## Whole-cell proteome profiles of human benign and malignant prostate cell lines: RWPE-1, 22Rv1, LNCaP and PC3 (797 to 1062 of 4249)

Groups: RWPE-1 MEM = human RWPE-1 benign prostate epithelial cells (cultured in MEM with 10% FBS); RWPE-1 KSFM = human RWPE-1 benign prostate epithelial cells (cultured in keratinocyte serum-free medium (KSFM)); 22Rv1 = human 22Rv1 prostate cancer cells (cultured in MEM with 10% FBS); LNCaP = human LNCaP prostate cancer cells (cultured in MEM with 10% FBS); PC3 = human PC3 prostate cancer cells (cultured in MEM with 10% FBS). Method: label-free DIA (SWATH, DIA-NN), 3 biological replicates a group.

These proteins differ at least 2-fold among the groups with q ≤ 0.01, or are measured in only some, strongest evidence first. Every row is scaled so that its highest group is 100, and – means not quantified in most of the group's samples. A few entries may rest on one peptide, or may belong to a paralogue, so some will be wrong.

Symbol,Protein name,RWPE-1 MEM,RWPE-1 KSFM,22Rv1,LNCaP,PC3
RPS6KA3,Ribosomal protein S6 kinase alpha-3,28,27,28,47,100
ESYT2,Extended synaptotagmin-2,33,32,59,29,100
ARMC9,LisH domain-containing protein ARMC9,22,13,30,23,100
HSPA4L,Heat shock 70 kDa protein 4L,85,100,70,49,27
LMAN1,Protein ERGIC-53,30,38,28,69,100
SHTN1,Shootin-1,92,100,30,48,44
ITGA5,Integrin alpha-5,38,14,44,100,100
RNPS1,RNA-binding protein with serine-rich domain 1,89,100,44,35,29
YAP1,Transcriptional coactivator YAP1,83,74,25,34,100
CRAT,Carnitine O-acetyltransferase,11,13,100,47,14
PRDX3,"Thioredoxin-dependent peroxide reductase, mitochondrial",48,58,61,100,29
PITPNA,Phosphatidylinositol transfer protein alpha isoform,27,23,59,100,40
SHMT2,"Serine hydroxymethyltransferase, mitochondrial",54,59,85,100,29
ITPR3,"Inositol 1,4,5-trisphosphate-gated calcium channel ITPR3",57,59,34,19,100
TXNDC5,Thioredoxin domain-containing protein 5,29,39,68,33,100
PRKDC,DNA-dependent protein kinase catalytic subunit,59,74,100,84,20
ANP32B,Acidic leucine-rich nuclear phosphoprotein 32 family member B,87,93,58,100,23
RRP9,U3 small nucleolar RNA-interacting protein 2,22,34,55,100,54
SUOX,"Sulfite oxidase, mitochondrial",18,14,100,80,36
UBE2T,Ubiquitin-conjugating enzyme E2 T,28,22,100,28,23
ARSA,Arylsulfatase A,23,19,100,70,42
TGFB1,Transforming growth factor beta-1 proprotein,16,16,100,–,13
SYBU,Syntabulin,100,74,21,19,61
SPATS2L,SPATS2-like protein,51,34,24,16,100
ILK,Scaffold protein ILK,63,52,24,28,100
SCO2,"Protein SCO2 homolog, mitochondrial",22,30,100,88,27
HSD17B12,Very-long-chain 3-oxoacyl-CoA reductase,82,98,77,28,100
LRRC8A,Volume-regulated anion channel subunit LRRC8A,100,75,47,23,73
GSR,"Glutathione reductase, mitochondrial",29,29,100,92,36
LPIN1,Phosphatidate phosphatase LPIN1,60,100,29,25,44
MPI,Mannose-6-phosphate isomerase,30,35,28,100,26
TJP1,Tight junction protein 1,96,54,27,100,94
CLPX,"ATP-dependent clpX-like chaperone, mitochondrial",57,53,69,100,30
PHC2,Polyhomeotic-like protein 2,26,19,64,31,100
GRHPR,Glyoxylate reductase/hydroxypyruvate reductase,34,42,64,100,29
EML2,Echinoderm microtubule-associated protein-like 2,76,100,41,29,34
HLCS,Biotin--protein ligase,21,24,30,24,100
IPO5,Importin-5,49,61,69,27,100
CSNK1A1,Casein kinase I isoform alpha,96,100,42,33,43
BAG2,BAG family molecular chaperone regulator 2,82,100,19,35,79
PSCA,Prostate stem cell antigen,100,16,–,–,–
PKN1,Serine/threonine-protein kinase N1,39,26,53,85,100
GNAI1,Guanine nucleotide-binding protein G(i) subunit alpha-1,100,94,–,27,28
LETM1,Mitochondrial proton/calcium exchanger protein,33,38,46,100,27
RNF149,E3 ubiquitin-protein ligase RNF149,100,40,35,20,54
DDX18,ATP-dependent RNA helicase DDX18,92,100,25,42,45
CLTA,Clathrin light chain A,34,25,87,100,97
NAGLU,Alpha-N-acetylglucosaminidase,19,17,30,100,24
AGPAT2,1-acyl-sn-glycerol-3-phosphate acyltransferase beta,72,71,30,24,100
STRBP,Spermatid perinuclear RNA-binding protein,77,72,82,100,22
RNH1,Ribonuclease inhibitor,73,81,52,27,100
THUMPD3,tRNA (guanine(6)-N(2))-methyltransferase THUMP3,26,25,100,60,57
MBOAT7,Membrane-bound acylglycerophosphatidylinositol O-acyltransferase MBOAT7,25,26,53,29,100
QNG1,Queuosine 5'-phosphate N-glycosylase/hydrolase,83,100,83,68,29
SH3GLB2,Endophilin-B2,62,40,27,100,35
DHRS13,Dehydrogenase/reductase SDR family member 13,30,36,82,100,25
H1-0,Histone H1.0,28,37,38,30,100
C2CD2,C2 domain-containing protein 2,10,18,21,19,100
BST2,Bone marrow stromal antigen 2,100,17,–,–,25
COQ3,"Ubiquinone biosynthesis O-methyltransferase, mitochondrial",83,100,85,23,25
HSCB,Iron-sulfur cluster co-chaperone protein HscB,20,21,90,100,60
H2AC4/H2AC25/H2AC6,Histone H2A type 1-B/E,100,96,15,9,21
GNS,N-acetylglucosamine-6-sulfatase,27,26,77,100,47
H2AC11/H2AC7/H2AC20/…,Histone H2A type 1,75,100,20,14,28
HIGD1A,"HIG1 domain family member 1A, mitochondrial",45,20,96,100,85
BLVRB,Flavin reductase (NADPH),48,47,23,100,32
WDR44,WD repeat-containing protein 44,56,64,50,24,100
UBE2H,Ubiquitin-conjugating enzyme E2 H,33,23,82,58,100
DPAGT1,UDP-N-acetylglucosamine--dolichyl-phosphate N-acetylglucosaminephosphotransferase,66,77,26,32,100
HSPA5,Endoplasmic reticulum chaperone BiP,40,100,94,32,56
RIGI,Antiviral innate immune response receptor RIG-I,74,22,–,27,100
R3HCC1,R3H and coiled-coil domain-containing protein 1,27,20,100,70,72
PHLDB2,Pleckstrin homology-like domain family B member 2,100,57,20,30,64
ATP6AP2,Renin receptor,51,26,43,100,86
ROCK2,Rho-associated protein kinase 2,43,46,49,26,100
GNG12,Guanine nucleotide-binding protein G(I)/G(S)/G(O) subunit gamma-12,100,80,11,30,78
DNAJC5,DnaJ homolog subfamily C member 5,100,81,21,69,66
CTBP1,C-terminal-binding protein 1,31,33,77,100,33
RCN3,Reticulocalbin-3,–,–,–,16,100
SDR39U1,Epimerase family protein SDR39U1,32,41,65,100,27
KPNA2,Importin subunit alpha-1,56,79,45,29,100
ACAD9,"Complex I assembly factor ACAD9, mitochondrial",66,83,77,100,32
FBXO4,F-box only protein 4,17,24,54,100,40
UQCC1,Ubiquinol-cytochrome c reductase complex assembly factor 1,83,100,67,21,55
NCAM2,Neural cell adhesion molecule 2,–,–,19,100,18
HYOU1,Hypoxia up-regulated protein 1,30,43,100,47,73
FAM114A1,Protein NOXP20,26,36,26,50,100
LRP1,Prolow-density lipoprotein receptor-related protein 1,–,17,20,21,100
MME,Neprilysin,–,–,12,100,–
ADK,Adenosine kinase,88,100,26,48,68
TPD52L2,Tumor protein D54,64,61,24,36,100
TANC1,Protein TANC1,64,60,26,100,42
KIAA0319L,Dyslexia-associated protein KIAA0319-like protein,21,26,52,100,63
CST3,Cystatin-C,23,32,76,36,100
HMGCS1,"Hydroxymethylglutaryl-CoA synthase, cytoplasmic",54,34,100,26,43
EFHD2,EF-hand domain-containing protein D2,61,47,29,28,100
ME2,"NAD-dependent malic enzyme, mitochondrial",28,38,100,73,27
COQ5,"2-methoxy-6-polyprenyl-1,4-benzoquinol methylase, mitochondrial",71,100,66,27,27
MMS19,MMS19 nucleotide excision repair protein homolog,74,100,29,29,62
IDH3A,"Isocitrate dehydrogenase [NAD] subunit alpha, mitochondrial",83,100,54,75,32
STEAP1,STEAP1 protein,46,45,45,100,17
EIF2D,Eukaryotic translation initiation factor 2D,50,65,43,27,100
NANS,N-acetylneuraminate-9-phosphate synthase,60,62,33,100,29
DHX30,ATP-dependent RNA helicase DHX30,28,32,100,30,58
MYEF2,Myelin expression factor 2,28,33,100,53,33
TMX4,Thioredoxin-related transmembrane protein 4,39,34,23,59,100
GIPC1,PDZ domain-containing protein GIPC1,100,39,30,34,72
TXNL1,Thioredoxin-like protein 1,37,33,100,73,96
UBA6,Ubiquitin-like modifier-activating enzyme 6,32,31,46,45,100
SLC25A16,Solute carrier family 25 member 16,34,25,38,100,86
AASS,"Alpha-aminoadipic semialdehyde synthase, mitochondrial",29,34,27,100,23
TAOK3,Serine/threonine-protein kinase TAO3,54,46,28,100,32
AADAT,"Kynurenine/alpha-aminoadipate aminotransferase, mitochondrial",–,–,7,100,27
MKRN2,E3 ubiquitin-protein ligase makorin-2,18,17,32,30,100
C11orf68,UPF0696 protein C11orf68,26,30,22,33,100
EEF1AKMT4,EEF1A lysine methyltransferase 4,50,100,42,36,20
KASH5,Protein KASH5,84,100,9,–,–
PTK2,Focal adhesion kinase 1,50,54,44,27,100
UQCC5,Ubiquinol-cytochrome c reductase complex assembly factor 5,23,21,91,100,37
MMAA,"Methylmalonic aciduria type A protein, mitochondrial",37,33,65,100,19
GNA11,Guanine nucleotide-binding protein subunit alpha-11,100,93,78,18,64
DENND2B,DENN domain-containing protein 2B,25,22,100,–,17
CGN,Cingulin,35,18,100,33,35
KANK2,KN motif and ankyrin repeat domain-containing protein 2,38,28,18,20,100
CD2AP,CD2-associated protein,44,36,100,49,31
BLVRA,Biliverdin reductase A,73,81,32,67,100
TYMS,Thymidylate synthase,23,–,45,28,100
NAXE,NAD(P)H-hydrate epimerase,28,38,100,81,36
TMC4,Voltage-gated chloride channel TMC4,–,18,100,97,15
OMA1,"Metalloendopeptidase OMA1, mitochondrial",24,23,45,100,18
RPRD1A,Regulation of nuclear pre-mRNA domain-containing protein 1A,34,42,100,87,31
CARNMT1,Carnosine N-methyltransferase,48,57,62,100,22
RAB13,Ras-related protein Rab-13,37,20,100,75,52
UHRF1,E3 ubiquitin-protein ligase UHRF1,85,41,62,21,100
FBXO2,F-box only protein 2,64,100,–,–,21
B2M,Beta-2-microglobulin,57,23,24,25,100
ABCB10,"ATP-binding cassette sub-family B member 10, mitochondrial",39,43,100,56,24
HPSE,Heparanase,100,79,18,–,27
FGD4,"FYVE, RhoGEF and PH domain-containing protein 4",55,53,22,22,100
APEH,Acylamino-acid-releasing enzyme,32,39,83,100,97
LAP3,Cytosol aminopeptidase,27,29,47,100,43
PKM,Pyruvate kinase PKM,74,84,34,46,100
ACOX1,Peroxisomal acyl-coenzyme A oxidase 1,37,33,35,97,100
VDAC1,Non-selective voltage-gated ion channel VDAC1,91,100,33,74,31
OCRL,Inositol polyphosphate 5-phosphatase OCRL,31,28,74,80,100
TCAF2,TRPM8 channel-associated factor 2,21,18,–,–,100
CDK19,Cyclin-dependent kinase 19,20,20,100,52,39
NCBP2AS2,Protein NCBP2AS2,19,10,100,48,25
HSPD1,"60 kDa heat shock protein, mitochondrial",47,53,90,100,33
FCGRT,IgG receptor FcRn large subunit p51,–,–,16,–,100
MAK16,Protein MAK16 homolog,60,63,71,100,23
IGBP1,Immunoglobulin-binding protein 1,65,45,27,50,100
EEF1D,Elongation factor 1-delta,100,98,28,32,57
RABL6,Rab-like protein 6,92,100,26,52,49
PML,Protein PML,100,70,23,36,96
S100A14,Protein S100-A14,100,83,–,–,10
SH3GLB1,Endophilin-B1,100,81,28,36,92
RXRA,Retinoic acid receptor RXR-alpha,100,90,22,30,21
TMPRSS2,Transmembrane protease serine 2,–,–,21,100,14
FKBP10,Peptidyl-prolyl cis-trans isomerase FKBP10,34,25,49,100,54
ALG13,UDP-N-acetylglucosamine transferase subunit ALG13,59,34,21,100,66
ACAD8,"Isobutyryl-CoA dehydrogenase, mitochondrial",26,30,60,100,50
MAGEA4,Melanoma-associated antigen 4,–,–,100,12,–
CLIP2,CAP-Gly domain-containing linker protein 2,30,45,19,–,100
CLIC4,Chloride intracellular channel protein 4,45,41,43,31,100
KYAT1,Kynurenine--oxoglutarate transaminase 1,71,100,36,24,34
ABHD4,(Lyso)-N-acylphosphatidylethanolamine lipase,76,33,16,100,39
PPWD1,Peptidylprolyl isomerase domain and WD repeat-containing protein 1,88,100,50,37,24
TCOF1,Treacle protein,69,100,38,33,26
SLC27A1,Long-chain fatty acid transport protein 1,21,17,13,52,100
DDX21,Nucleolar RNA helicase 2,70,100,47,62,26
HSPBP1,Hsp70-binding protein 1,87,100,51,30,94
PA2G4,Proliferation-associated protein 2G4,77,100,70,76,30
KRT8,"Keratin, type II cytoskeletal 8",57,51,21,94,100
DLG3,Disks large homolog 3,31,21,39,75,100
ATG7,Ubiquitin-like modifier-activating enzyme ATG7,29,32,63,55,100
CDH3,Cadherin-3,98,100,30,–,22
VMA21,Vacuolar ATPase assembly integral membrane protein VMA21,100,92,26,51,84
PDK3,"[Pyruvate dehydrogenase (acetyl-transferring)] kinase isozyme 3, mitochondrial",23,25,45,100,55
KTN1,Kinectin,38,32,30,67,100
B3GAT3,Galactosylgalactosylxylosylprotein 3-beta-glucuronosyltransferase 3,32,26,44,89,100
ABHD6,Monoacylglycerol lipase ABHD6,17,15,19,27,100
NARS2,Asparaginyl-tRNA synthetase,28,40,57,100,56
HSPE1,"10 kDa heat shock protein, mitochondrial",51,57,76,100,28
C2CD2L,Phospholipid transfer protein C2CD2L,22,17,100,87,68
HEXB,Beta-hexosaminidase subunit beta,40,36,59,100,28
HMCES,Abasic site processing protein HMCES,76,67,100,59,29
PPIB,Peptidyl-prolyl cis-trans isomerase B,30,50,100,59,37
EXOSC5,Exosome complex component RRP46,91,100,67,67,29
PDXDC1,Pyridoxal-dependent decarboxylase domain-containing protein 1,37,30,55,100,39
LCMT2,tRNA wybutosine-synthesizing protein 4,61,74,49,100,19
UNG,Uracil-DNA glycosylase,30,34,100,95,42
NOM1,Nucleolar MIF4G domain-containing protein 1,36,18,100,52,60
KIAA2013,Uncharacterized protein KIAA2013,35,27,44,100,36
CEP170,Centrosomal protein of 170 kDa,29,44,43,30,100
TMA16,Translation machinery-associated protein 16,88,100,49,75,28
RNF213,E3 ubiquitin-protein ligase RNF213,44,27,23,53,100
IRS1,Insulin receptor substrate 1,16,41,28,23,100
MSRA,Mitochondrial peptide methionine sulfoxide reductase,59,53,21,39,100
CNN2,Calponin-2,100,70,33,32,88
ABCF1,ATP-binding cassette sub-family F member 1,100,99,35,57,87
NUB1,NEDD8 ultimate buster 1,44,24,62,88,100
TMEM177,Transmembrane protein 177,32,65,21,100,37
TBC1D23,TBC1 domain family member 23,53,50,25,49,100
OSBPL5,Oxysterol-binding protein-related protein 5,69,100,21,56,41
CDS1,Phosphatidate cytidylyltransferase 1,82,100,52,59,28
SLC1A5,Neutral amino acid transporter B(0),92,100,39,43,29
ERGIC1,Endoplasmic reticulum-Golgi intermediate compartment protein 1,32,33,33,100,31
H2AZ1/H2AZ2,Histone H2A.Z,79,100,26,35,30
APLP2,Amyloid beta precursor like protein 2,46,40,41,20,100
PEDS1,Plasmanylethanolamine desaturase 1,100,61,27,22,56
ABHD14B,Putative protein-lysine deacylase ABHD14B,33,42,100,90,93
BAZ1B,Tyrosine-protein kinase BAZ1B,95,100,39,28,39
PRKAB1,5'-AMP-activated protein kinase subunit beta-1,47,49,58,20,100
CACYBP,Calcyclin-binding protein,46,45,100,53,31
MAD2L1,Mitotic spindle assembly checkpoint protein MAD2A,31,45,100,92,50
GAN,Gigaxonin,100,84,39,35,26
PSMB9,Proteasome subunit beta type-9,100,68,7,19,82
YWHAB,14-3-3 protein beta/alpha,100,95,32,44,64
PIGW,Glucosaminyl-phosphatidylinositol-acyltransferase PIGW,22,31,30,100,26
STAP2,Signal-transducing adaptor protein 2,100,46,26,50,38
HMGB2,High mobility group protein B2,79,100,89,81,30
SSH3,Protein phosphatase Slingshot homolog 3,57,64,83,28,100
MYADM,Myeloid-associated differentiation marker,24,22,24,41,100
H1-5,Histone H1.5,84,100,61,38,–
TLCD4,TLC domain-containing protein 4,–,11,36,41,100
TMA7,Translation machinery-associated protein 7,34,22,100,63,83
TTC19,"Tetratricopeptide repeat protein 19, mitochondrial",30,22,58,100,50
UBE2L6,Ubiquitin/ISG15-conjugating enzyme E2 L6,47,20,–,–,100
MARS2,"Methionine--tRNA ligase, mitochondrial",37,47,85,100,26
GGA1,ADP-ribosylation factor-binding protein GGA1,37,30,100,72,63
PIP4P2,"Type 2 phosphatidylinositol 4,5-bisphosphate 4-phosphatase",31,33,21,18,100
PLCD1,"1-phosphatidylinositol 4,5-bisphosphate phosphodiesterase delta-1",79,88,22,–,100
EXOSC4,Exosome complex component RRP41,94,100,67,73,33
SACM1L,Phosphatidylinositol-3-phosphatase SAC1,34,39,89,79,100
H2AC21,Histone H2A type 2-B,62,100,27,26,31
SND1,Staphylococcal nuclease domain-containing protein 1,36,35,74,82,100
SDCBP,Syntenin-1,100,45,24,53,26
STAM2,Signal transducing adapter molecule 2,63,48,25,44,100
COX16,"Cytochrome c oxidase assembly protein COX16 homolog, mitochondrial",24,22,36,50,100
UBE3C,Ubiquitin-protein ligase E3C,29,33,94,100,87
SH3KBP1,SH3 domain-containing kinase-binding protein 1,15,18,21,21,100
PLEKHA6,Pleckstrin homology domain-containing family A member 6,100,81,74,24,36
RCC2,Protein RCC2,81,100,66,41,32
ZC2HC1A,Zinc finger C2HC domain-containing protein 1A,16,21,35,35,100
TPM1,Tropomyosin alpha-1 chain,100,74,33,38,19
SNX9,Sorting nexin-9,53,43,78,26,100
BAK1,Bcl-2 homologous antagonist/killer,83,69,29,28,100
PLAT,Tissue-type plasminogen activator,–,12,–,–,100
KIF2C,Kinesin-like protein KIF2C,41,100,35,26,54
MPDU1,Mannose-P-dolichol utilization defect 1 protein,95,100,59,62,30
AIDA,"Axin interactor, dorsalization-associated protein",25,26,42,73,100
FAHD1,"Oxaloacetate tautomerase FAHD1, mitochondrial",80,87,44,100,28
EMC9,ER membrane protein complex subunit 9,30,20,30,75,100
PHLDA3,Pleckstrin homology-like domain family A member 3,100,80,22,44,24
GALNT7,N-acetylgalactosaminyltransferase 7,33,23,–,100,39
DTX3L,E3 ubiquitin-protein ligase DTX3L,45,21,28,39,100
LDHB,L-lactate dehydrogenase B chain,77,100,68,60,34
PRKD2,Serine/threonine-protein kinase D2,100,71,38,19,55
PDAP1,28 kDa heat- and acid-stable phosphoprotein,100,95,66,27,93
GCSH,"Glycine cleavage system H protein, mitochondrial",33,38,51,100,23
YIPF5,Protein YIPF5,94,86,25,67,100
PRKAG1,5'-AMP-activated protein kinase subunit gamma-1,66,67,73,30,100
ANP32A,Acidic leucine-rich nuclear phosphoprotein 32 family member A,62,74,64,100,24
AP1G2,AP-1 complex subunit gamma-like 2,38,19,95,100,54
TXN,Thioredoxin,100,93,40,35,26